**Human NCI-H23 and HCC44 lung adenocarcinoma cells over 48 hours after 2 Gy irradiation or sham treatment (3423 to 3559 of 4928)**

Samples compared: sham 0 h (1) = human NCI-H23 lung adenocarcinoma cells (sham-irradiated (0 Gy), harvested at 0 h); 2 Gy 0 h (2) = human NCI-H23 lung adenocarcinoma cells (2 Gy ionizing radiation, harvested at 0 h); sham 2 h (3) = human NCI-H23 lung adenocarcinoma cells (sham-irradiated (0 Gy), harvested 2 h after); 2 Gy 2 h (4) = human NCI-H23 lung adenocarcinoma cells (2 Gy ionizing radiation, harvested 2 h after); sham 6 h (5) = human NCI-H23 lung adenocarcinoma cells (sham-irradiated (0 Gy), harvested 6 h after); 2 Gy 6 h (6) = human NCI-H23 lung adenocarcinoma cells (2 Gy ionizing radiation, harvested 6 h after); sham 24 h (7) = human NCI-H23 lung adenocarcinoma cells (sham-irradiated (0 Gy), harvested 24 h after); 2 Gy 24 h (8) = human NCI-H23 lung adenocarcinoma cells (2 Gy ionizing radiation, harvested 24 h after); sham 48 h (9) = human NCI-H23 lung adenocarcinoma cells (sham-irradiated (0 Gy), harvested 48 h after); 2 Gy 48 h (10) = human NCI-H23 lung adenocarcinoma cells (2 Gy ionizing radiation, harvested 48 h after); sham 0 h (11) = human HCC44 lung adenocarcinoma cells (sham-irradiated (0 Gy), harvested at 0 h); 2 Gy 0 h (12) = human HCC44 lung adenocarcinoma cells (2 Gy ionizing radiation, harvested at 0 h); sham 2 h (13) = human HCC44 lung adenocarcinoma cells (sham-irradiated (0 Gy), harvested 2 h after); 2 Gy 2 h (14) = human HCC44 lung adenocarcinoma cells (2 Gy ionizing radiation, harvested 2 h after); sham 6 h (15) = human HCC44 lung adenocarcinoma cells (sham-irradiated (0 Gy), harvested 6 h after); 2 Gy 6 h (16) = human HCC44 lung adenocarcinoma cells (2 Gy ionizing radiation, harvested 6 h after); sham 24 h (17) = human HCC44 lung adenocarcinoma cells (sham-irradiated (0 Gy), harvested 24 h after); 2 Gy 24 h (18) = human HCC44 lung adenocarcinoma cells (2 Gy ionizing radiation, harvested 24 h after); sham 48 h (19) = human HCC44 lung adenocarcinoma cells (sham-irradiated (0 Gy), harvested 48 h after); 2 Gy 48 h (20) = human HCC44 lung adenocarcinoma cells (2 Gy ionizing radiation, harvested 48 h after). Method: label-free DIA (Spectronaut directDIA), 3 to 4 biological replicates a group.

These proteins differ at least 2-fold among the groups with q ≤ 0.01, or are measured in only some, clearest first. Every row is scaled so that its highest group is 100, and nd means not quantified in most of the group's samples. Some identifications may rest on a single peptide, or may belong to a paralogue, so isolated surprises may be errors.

gene	protein	sham 0 h (1)	2 Gy 0 h (2)	sham 2 h (3)	2 Gy 2 h (4)	sham 6 h (5)	2 Gy 6 h (6)	sham 24 h (7)	2 Gy 24 h (8)	sham 48 h (9)	2 Gy 48 h (10)	sham 0 h (11)	2 Gy 0 h (12)	sham 2 h (13)	2 Gy 2 h (14)	sham 6 h (15)	2 Gy 6 h (16)	sham 24 h (17)	2 Gy 24 h (18)	sham 48 h (19)	2 Gy 48 h (20)
CMTM8	CKLF-like MARVEL transmembrane domain-containing protein 8	50	69	58	47	46	56	64	81	89	100	nd	22	31	29	28	18	41	30	28	69
PIK3R2	Phosphatidylinositol 3-kinase regulatory subunit beta	55	44	35	58	63	48	64	73	100	99	27	29	86	66	44	59	72	62	72	87
KIN	DNA/RNA-binding protein KIN17	100	73	81	67	74	71	73	73	59	59	49	46	48	52	53	52	51	54	46	48
GCLC	Glutamate--cysteine ligase catalytic subunit	29	32	45	58	37	50	50	60	66	68	61	47	53	54	55	60	100	54	80	66
MAZ	Myc-associated zinc finger protein	86	49	60	58	49	48	47	44	43	29	81	68	93	89	90	100	83	86	70	71
KIAA1143	Uncharacterized protein KIAA1143	42	50	100	53	45	68	72	56	47	66	31	33	26	38	45	34	43	30	40	23
PSMB2	Proteasome subunit beta type-2	47	47	75	62	54	81	71	81	81	100	30	30	38	42	41	39	58	32	51	34
TMEM126A	Transmembrane protein 126A	97	100	68	83	96	72	65	64	54	59	60	61	54	64	55	56	47	57	45	49
APTX	Aprataxin	100	67	76	74	77	72	72	70	67	61	51	46	60	60	55	55	46	54	39	55
XPNPEP3	Xaa-Pro aminopeptidase 3	51	53	40	43	51	44	49	48	58	47	70	72	70	70	67	67	73	83	84	100
GEMIN6	Gem-associated protein 6	67	67	96	77	72	90	98	97	85	100	40	47	42	43	46	45	54	41	44	46
UPRT	Uracil phosphoribosyltransferase homolog	nd	66	86	98	nd	62	78	100	90	nd	nd	nd	nd	nd	nd	26	39	nd	nd	nd
TUBB	Tubulin beta chain	60	64	86	84	76	86	93	97	100	93	43	62	38	44	48	47	62	35	45	32
NIPSNAP2	Protein NipSnap homolog 2	100	83	57	65	86	68	68	73	94	75	47	46	42	46	41	41	42	48	47	67
TMEM258	Dolichyl-diphosphooligosaccharide--protein glycosyltransferase subunit TMEM258	42	46	56	34	39	37	37	43	32	28	78	63	68	65	63	84	66	62	100	70
CHMP2B	Charged multivesicular body protein 2b	85	98	92	72	87	91	86	75	82	100	50	56	44	57	56	51	55	48	64	48
SIRT1	NAD-dependent protein deacetylase sirtuin-1	63	65	96	92	83	84	79	100	77	99	28	41	53	45	45	55	58	30	42	26
C2orf69	Mitochondrial protein C2orf69	94	97	90	82	87	84	86	93	100	93	32	38	54	59	45	34	49	53	36	45
HOXA5	Homeobox protein Hox-A5	nd	nd	nd	nd	nd	nd	nd	nd	18	nd	46	47	51	25	34	55	91	94	79	100
LYRM2	LYR motif-containing protein 2	59	70	50	46	57	49	46	47	37	35	60	62	53	63	69	65	70	72	100	74
ESRRA	Steroid hormone receptor ERR1	44	34	40	53	35	34	41	36	34	34	95	82	76	78	96	100	47	78	62	68
PFKM	ATP-dependent 6-phosphofructokinase, muscle type	49	42	50	52	51	56	54	63	76	100	45	40	54	42	42	48	52	37	46	49
ICE2	Little elongation complex subunit 2	53	49	43	55	54	53	60	51	61	52	89	89	70	74	78	61	90	93	85	100
ALKBH4	Alpha-ketoglutarate-dependent dioxygenase alkB homolog 4	61	49	89	100	76	93	89	92	89	92	36	34	46	39	46	46	54	31	37	48
GATA6	Transcription factor GATA-6	nd	23	nd	nd	nd	nd	nd	nd	nd	nd	100	95	82	87	99	100	51	78	48	38
VPS33B	Vacuolar protein sorting-associated protein 33B	82	81	79	81	82	78	88	89	100	98	64	64	70	59	54	55	54	54	49	57
MTERF1	Transcription termination factor 1, mitochondrial	88	73	62	71	79	66	58	64	42	45	94	90	94	90	83	100	78	95	73	97
TRABD	TraB domain-containing protein	81	73	54	68	70	64	52	54	57	46	100	99	84	89	84	89	76	85	78	90
RPL7	Large ribosomal subunit protein uL30	52	48	59	65	64	53	53	55	53	53	93	100	96	81	80	89	70	72	61	71
AURKA	Aurora kinase A	50	47	53	60	54	70	51	89	38	57	50	49	60	66	45	100	42	55	44	52
METTL4	N(6)-adenine-specific methyltransferase METTL4	46	33	44	53	21	39	29	39	47	nd	75	100	91	85	82	86	67	61	71	75
ACAA1	3-ketoacyl-CoA thiolase, peroxisomal	63	63	54	57	56	53	49	49	54	54	100	99	78	86	86	84	79	86	97	95
TRIP10	Cdc42-interacting protein 4	55	60	77	65	60	75	74	72	88	100	34	42	57	50	50	46	63	57	73	62
MPV17L2	Mpv17-like protein 2	68	68	52	58	66	54	44	52	31	29	100	99	75	84	72	77	56	74	54	65
WRAP53	Telomerase Cajal body protein 1	65	64	100	74	79	97	89	89	68	80	49	32	47	49	53	46	56	49	41	47
POLR2H	DNA-directed RNA polymerases I, II, and III subunit RPABC3	100	66	75	77	65	71	84	82	73	66	34	25	49	42	43	46	57	49	41	42
LMTK2	Serine/threonine-protein kinase LMTK2	68	100	54	71	65	80	75	79	83	91	42	51	48	34	35	48	35	17	32	46
NUP93	Nuclear pore complex protein Nup93	100	84	84	85	84	81	80	86	81	74	90	85	68	72	84	77	63	66	49	54
THBD	Thrombomodulin	nd	nd	nd	nd	nd	nd	nd	nd	nd	nd	100	100	80	91	93	93	73	83	78	64
TMEM59	Transmembrane protein 59	55	62	52	46	46	47	44	40	43	42	71	92	57	61	64	64	80	79	100	83
PXMP4	Peroxisomal membrane protein 4	100	93	70	88	98	83	88	77	75	71	51	49	43	52	42	50	49	52	65	63
TCP11L1	T-complex protein 11-like protein 1	64	62	83	62	66	88	80	73	75	100	nd	nd	nd	nd	nd	nd	35	nd	nd	26
FIG4	Polyphosphoinositide phosphatase	36	42	46	65	46	51	47	59	76	64	68	44	94	67	70	84	98	80	100	98
MECP2	Methyl-CpG-binding protein 2	100	65	86	46	66	63	66	60	72	60	40	44	36	45	46	37	42	57	41	38
AFF1	AF4/FMR2 family member 1	52	41	56	63	63	55	55	48	37	61	79	84	83	93	100	84	81	93	79	83
DHRS11	Dehydrogenase/reductase SDR family member 11	36	37	51	58	51	61	58	76	67	100	39	17	48	50	40	34	58	22	56	34
AIRIM	AFG2-interacting ribosome maturation factor	95	90	100	56	86	70	94	88	79	92	30	28	39	43	38	40	48	39	30	33
C1GALT1	Glycoprotein-N-acetylgalactosamine 3-beta-galactosyltransferase 1	68	69	46	54	56	55	52	55	47	45	100	95	90	79	80	94	83	87	73	81
LRRFIP2	Leucine-rich repeat flightless-interacting protein 2	56	59	100	57	53	78	90	69	83	85	30	32	45	58	53	39	71	63	88	58
ITPRID2	Protein ITPRID2	46	46	41	52	47	45	50	53	72	49	89	86	78	75	83	85	76	100	83	89
NDUFB5	NADH dehydrogenase [ubiquinone] 1 beta subcomplex subunit 5, mitochondrial	76	69	53	60	67	56	50	56	47	50	100	91	96	91	97	100	79	85	89	90
TRIOBP	TRIO and F-actin-binding protein	49	57	46	55	52	49	53	60	63	54	72	68	72	66	74	71	68	81	85	100
CROT	Peroxisomal carnitine O-octanoyltransferase	100	88	66	80	89	80	75	79	84	68	58	46	55	54	55	57	53	57	47	54
IFIT3	Interferon-induced protein with tetratricopeptide repeats 3	nd	75	nd	25	28	nd	nd	83	100	nd	16	nd	27	14	17	18	50	47	71	62
PCNX4	Pecanex-like protein 4	61	67	56	68	100	82	73	80	77	59	31	46	26	29	36	31	36	31	41	45
TMEM181	Transmembrane protein 181	56	56	51	46	51	52	48	48	51	52	100	75	81	79	74	84	84	86	85	99
ZFAND3	AN1-type zinc finger protein 3	25	32	26	nd	14	57	45	53	75	100	nd	nd	nd	nd	nd	nd	20	nd	30	26
LIG1	DNA ligase 1	64	61	76	78	71	86	90	100	90	89	48	40	56	50	53	47	72	48	58	48
ZFAND6	AN1-type zinc finger protein 6	44	46	66	46	41	64	80	73	87	100	34	39	34	38	36	31	42	32	63	42
STBD1	Starch-binding domain-containing protein 1	64	63	48	60	57	52	49	51	46	55	93	84	100	97	84	95	80	75	69	80
ARAF	Serine/threonine-protein kinase A-Raf	75	73	78	83	75	84	83	100	97	99	41	50	63	54	48	51	60	56	50	58
GPR50	Melatonin-related receptor	68	100	58	68	55	43	45	51	48	46	nd	nd	nd	nd	nd	nd	nd	nd	nd	nd
MSRB2	Methionine-R-sulfoxide reductase B2, mitochondrial	53	57	40	36	45	29	46	48	33	31	52	59	53	55	56	53	65	82	100	81
ZNF592	Zinc finger protein 592	40	37	30	45	36	35	32	30	35	17	85	100	38	38	41	48	53	68	35	32
COMMD1	COMM domain-containing protein 1	66	94	93	69	71	93	83	76	81	100	41	35	48	50	46	44	52	40	56	48
DHFR	Dihydrofolate reductase	62	64	83	87	80	83	85	100	61	42	28	23	53	41	43	38	61	37	49	36
NR2C1	Nuclear receptor subfamily 2 group C member 1	100	86	72	74	86	76	74	75	62	57	53	52	53	60	52	47	48	54	42	50
ATAD3C	ATPase family AAA domain-containing protein 3C	23	36	nd	nd	26	18	34	37	nd	nd	67	92	71	98	88	88	80	100	80	84
NUCB2	Nucleobindin-2	69	91	76	58	66	73	72	65	89	100	40	41	40	51	45	44	57	56	82	60
DSCC1	Sister chromatid cohesion protein DCC1	70	73	96	94	84	94	100	96	94	88	56	51	78	56	51	60	65	48	41	38
ALG9	Alpha-1,2-mannosyltransferase ALG9	75	71	54	63	65	61	58	54	55	47	100	91	98	87	94	95	88	91	81	99
PPP1R18	Phostensin	100	76	87	69	68	65	81	56	53	47	88	86	72	72	82	70	55	59	49	42
DOP1B	Protein DOP1B	47	37	42	54	58	50	65	79	100	100	nd	nd	nd	nd	nd	nd	nd	nd	nd	nd
MRPL33	Large ribosomal subunit protein bL33m	82	70	54	66	61	59	62	56	48	51	96	98	83	88	93	77	83	92	93	100
MAPK3	Mitogen-activated protein kinase 3	64	65	75	75	71	82	77	88	100	94	48	51	52	49	48	50	54	48	52	57
IFRD2	Interferon-related developmental regulator 2	43	40	48	62	50	47	45	49	49	58	82	94	100	88	88	87	69	61	57	67
NXT2	NTF2-related export protein 2	100	48	67	70	50	60	87	81	71	78	55	70	45	45	66	52	44	54	31	39
PWP1	Periodic tryptophan protein 1 homolog	100	50	58	54	45	53	56	56	45	52	36	42	32	28	35	26	35	38	34	35
PLCG2	1-phosphatidylinositol 4,5-bisphosphate phosphodiesterase gamma-2	45	60	70	68	65	69	72	90	80	100	nd	nd	38	47	nd	41	31	31	nd	nd
DTX2	Probable E3 ubiquitin-protein ligase DTX2	41	27	18	47	61	36	50	64	64	60	59	90	58	67	70	79	100	84	89	98
RCC1L	RCC1-like G exchanging factor-like protein	79	81	54	64	72	58	56	55	57	44	98	95	93	91	91	92	81	100	74	98
F2R	Proteinase-activated receptor 1	76	100	30	45	56	59	87	63	69	72	nd	nd	nd	24	nd	nd	16	nd	25	18
LARP7	La-related protein 7	58	58	83	79	84	77	81	90	100	85	49	45	68	61	48	56	59	59	58	60
CDC42BPB	non-specific serine/threonine protein kinase	47	52	48	56	53	46	58	64	78	64	68	73	93	71	71	82	89	94	83	100
ABHD3	Phospholipase ABHD3	55	61	44	61	54	48	50	33	43	49	80	73	100	92	89	100	37	63	52	51
RPL35A	Large ribosomal subunit protein eL33	50	45	54	62	61	51	51	56	52	54	81	100	86	75	77	80	66	67	58	66
KPNA2	Importin subunit alpha-1	82	77	95	100	88	95	89	98	48	72	80	86	76	87	84	91	65	70	51	52
SLC9A1	Sodium/hydrogen exchanger 1	73	92	60	71	88	82	72	78	100	87	51	41	44	50	55	53	47	50	51	56
TBL3	Transducin beta-like protein 3	100	33	32	35	31	31	48	40	36	29	31	39	26	24	34	29	22	33	17	19
COX4I1	Cytochrome c oxidase subunit 4 isoform 1, mitochondrial	56	72	55	48	52	49	49	43	36	39	81	79	72	77	90	90	83	80	100	82
PGGT1B	Geranylgeranyl transferase type-1 subunit beta	52	48	67	62	51	64	67	84	79	100	40	35	50	32	40	35	53	29	48	37
TRIP12	E3 ubiquitin-protein ligase	88	100	81	87	98	85	99	79	57	87	65	59	66	71	47	55	50	69	29	40
GMFB	Glia maturation factor beta	56	81	100	62	66	92	74	81	83	84	45	42	34	40	38	32	57	39	51	35
CISD1	CDGSH iron-sulfur domain-containing protein 1	67	84	56	60	66	51	51	48	56	56	87	91	90	97	79	100	70	74	81	81
UNC13B	Protein unc-13 homolog B	63	61	72	73	66	72	70	81	86	100	22	29	47	32	33	31	40	32	35	33
FICD	Protein adenylyltransferase FICD	83	67	62	85	84	66	69	61	100	81	79	46	52	59	41	54	36	37	34	39
RSPRY1	RING finger and SPRY domain-containing protein 1	60	64	42	62	63	50	47	51	53	46	87	77	74	71	75	76	76	90	82	100
TRMT1L	tRNA (guanine(27)-N(2))-dimethyltransferase	67	61	88	71	70	73	88	95	98	100	46	39	46	39	43	41	48	42	42	48
CKS1B	Cyclin-dependent kinases regulatory subunit 1	63	73	73	50	100	73	72	61	37	34	20	22	32	23	27	26	33	32	26	22
GLS	Glutaminase kidney isoform, mitochondrial	77	75	58	66	65	62	48	52	47	46	97	100	82	84	87	85	67	83	59	63
DMAC1	Distal membrane-arm assembly complex protein 1	41	30	29	30	30	24	41	25	18	25	78	100	78	40	84	94	61	72	80	90
PXMP2	Peroxisomal membrane protein 2	63	60	43	59	65	55	57	55	53	44	81	81	69	69	67	74	71	78	85	100
GEMIN8	Gem-associated protein 8	41	62	76	66	62	78	82	76	99	100	17	nd	37	28	25	33	36	46	nd	31
LRBA	LPS responsive beige-like anchor protein	46	46	63	65	46	67	76	88	95	100	43	34	51	45	39	46	87	46	66	55
SLC25A39	Mitochondrial glutathione transporter SLC25A39	87	100	77	83	99	93	83	79	62	78	54	37	59	67	51	63	44	46	52	56
MZT2A	Mitotic-spindle organizing protein 2A	23	43	51	40	36	36	40	40	29	39	59	65	47	66	67	62	63	46	100	65
PIH1D1	PIH1 domain-containing protein 1	68	71	90	80	68	81	92	94	97	100	53	42	59	53	56	58	64	51	60	58
ANXA7	Annexin A7	46	52	46	49	42	56	45	51	42	49	100	76	82	43	64	62	41	32	27	28
RPL28	Large ribosomal subunit protein eL28	50	48	56	66	63	51	50	53	51	54	96	100	94	82	79	89	66	69	60	72
CCDC124	Coiled-coil domain-containing protein 124	42	49	62	47	45	57	64	51	53	70	73	75	75	65	75	78	86	73	100	78
PET100	Protein PET100 homolog, mitochondrial	66	65	48	49	47	47	43	44	35	41	70	71	61	75	69	70	76	75	100	78
SCRN2	Secernin-2	44	38	44	34	39	43	56	56	100	91	27	27	nd	22	33	nd	46	nd	14	nd
STIM1	Stromal interaction molecule 1	51	61	53	50	51	50	47	44	54	60	67	66	67	70	71	69	73	77	100	89
CORO1C	Coronin-1C	61	47	48	57	46	50	62	50	45	45	97	100	80	73	89	71	53	75	46	49
LRP4	Low-density lipoprotein receptor-related protein 4	nd	43	nd	31	51	nd	47	nd	23	nd	nd	93	100	79	77	81	58	95	50	99
USP28	Ubiquitin carboxyl-terminal hydrolase 28	43	38	60	62	54	52	82	81	100	94	48	32	52	47	55	49	77	72	88	80
KIFBP	KIF-binding protein	61	55	79	79	65	82	90	100	99	84	54	36	58	54	49	57	65	57	62	48
MRPS7	Small ribosomal subunit protein uS7m	80	82	57	70	74	63	57	61	55	49	94	100	81	85	86	87	78	88	90	100
ZNF654	Zinc finger protein 654	100	100	89	86	87	83	78	83	62	59	65	57	56	65	55	66	52	55	46	55
INTS1	Integrator complex subunit 1	95	78	73	78	68	70	71	68	41	43	100	79	81	83	85	93	67	81	56	54
CCS	Copper chaperone for superoxide dismutase	nd	45	46	43	50	57	64	79	77	100	nd	29	16	nd	53	nd	29	21	28	20
TDRD1	Tudor domain-containing protein 1	24	42	18	98	61	64	15	50	53	13	81	80	100	75	51	68	61	87	56	48
DAB2	Disabled homolog 2	61	73	57	69	77	62	62	61	48	44	41	43	42	58	58	52	79	84	95	100
CHAMP1	Chromosome alignment-maintaining phosphoprotein 1	98	68	43	43	44	45	48	37	44	25	100	93	68	75	91	76	58	83	57	59
UBTF	Nucleolar transcription factor 1	69	55	100	73	77	79	96	82	84	87	33	36	78	53	47	48	51	47	34	27
EPN2	Epsin-2	90	99	91	71	81	79	100	84	79	89	54	63	44	59	64	57	49	59	49	36
MTMR3	Phosphatidylinositol-3,5-bisphosphate 3-phosphatase MTMR3	54	66	77	66	69	65	75	84	93	100	nd	nd	27	35	nd	26	44	nd	41	27
HMGN4	High mobility group nucleosome-binding domain-containing protein 4	100	50	38	29	32	45	40	37	26	32	27	35	23	22	28	22	20	28	20	13
CTNNA1	Catenin alpha-1	83	99	89	75	90	91	100	89	89	87	46	51	50	55	54	50	57	52	70	57
KPNA1	Importin subunit alpha-5	62	65	76	78	65	84	83	96	100	77	45	41	48	46	52	46	49	50	43	51
OSBPL11	Oxysterol-binding protein-related protein 11	68	65	78	86	86	81	97	95	100	85	30	35	50	53	56	48	63	55	58	62
NARS2	Asparaginyl-tRNA synthetase	100	96	66	75	90	75	77	77	94	76	55	52	49	51	42	50	45	56	55	67
INTS4	Integrator complex subunit 4	100	86	90	84	74	81	81	77	48	51	76	65	68	75	66	67	56	62	45	47
MCRS1	Microspherule protein 1	86	100	81	76	67	79	82	79	85	80	68	69	58	66	70	56	65	57	26	40
TGOLN2	Trans-Golgi network integral membrane protein 2	80	100	85	65	85	83	83	70	61	63	48	47	42	48	47	44	47	43	67	50
RBPJ	Recombining binding protein suppressor of hairless	100	71	83	76	71	78	86	76	78	73	72	65	64	68	71	69	48	62	45	48
SALL2	Sal-like protein 2	nd	15	27	nd	42	32	55	81	100	73	nd	nd	nd	nd	nd	nd	nd	nd	nd	nd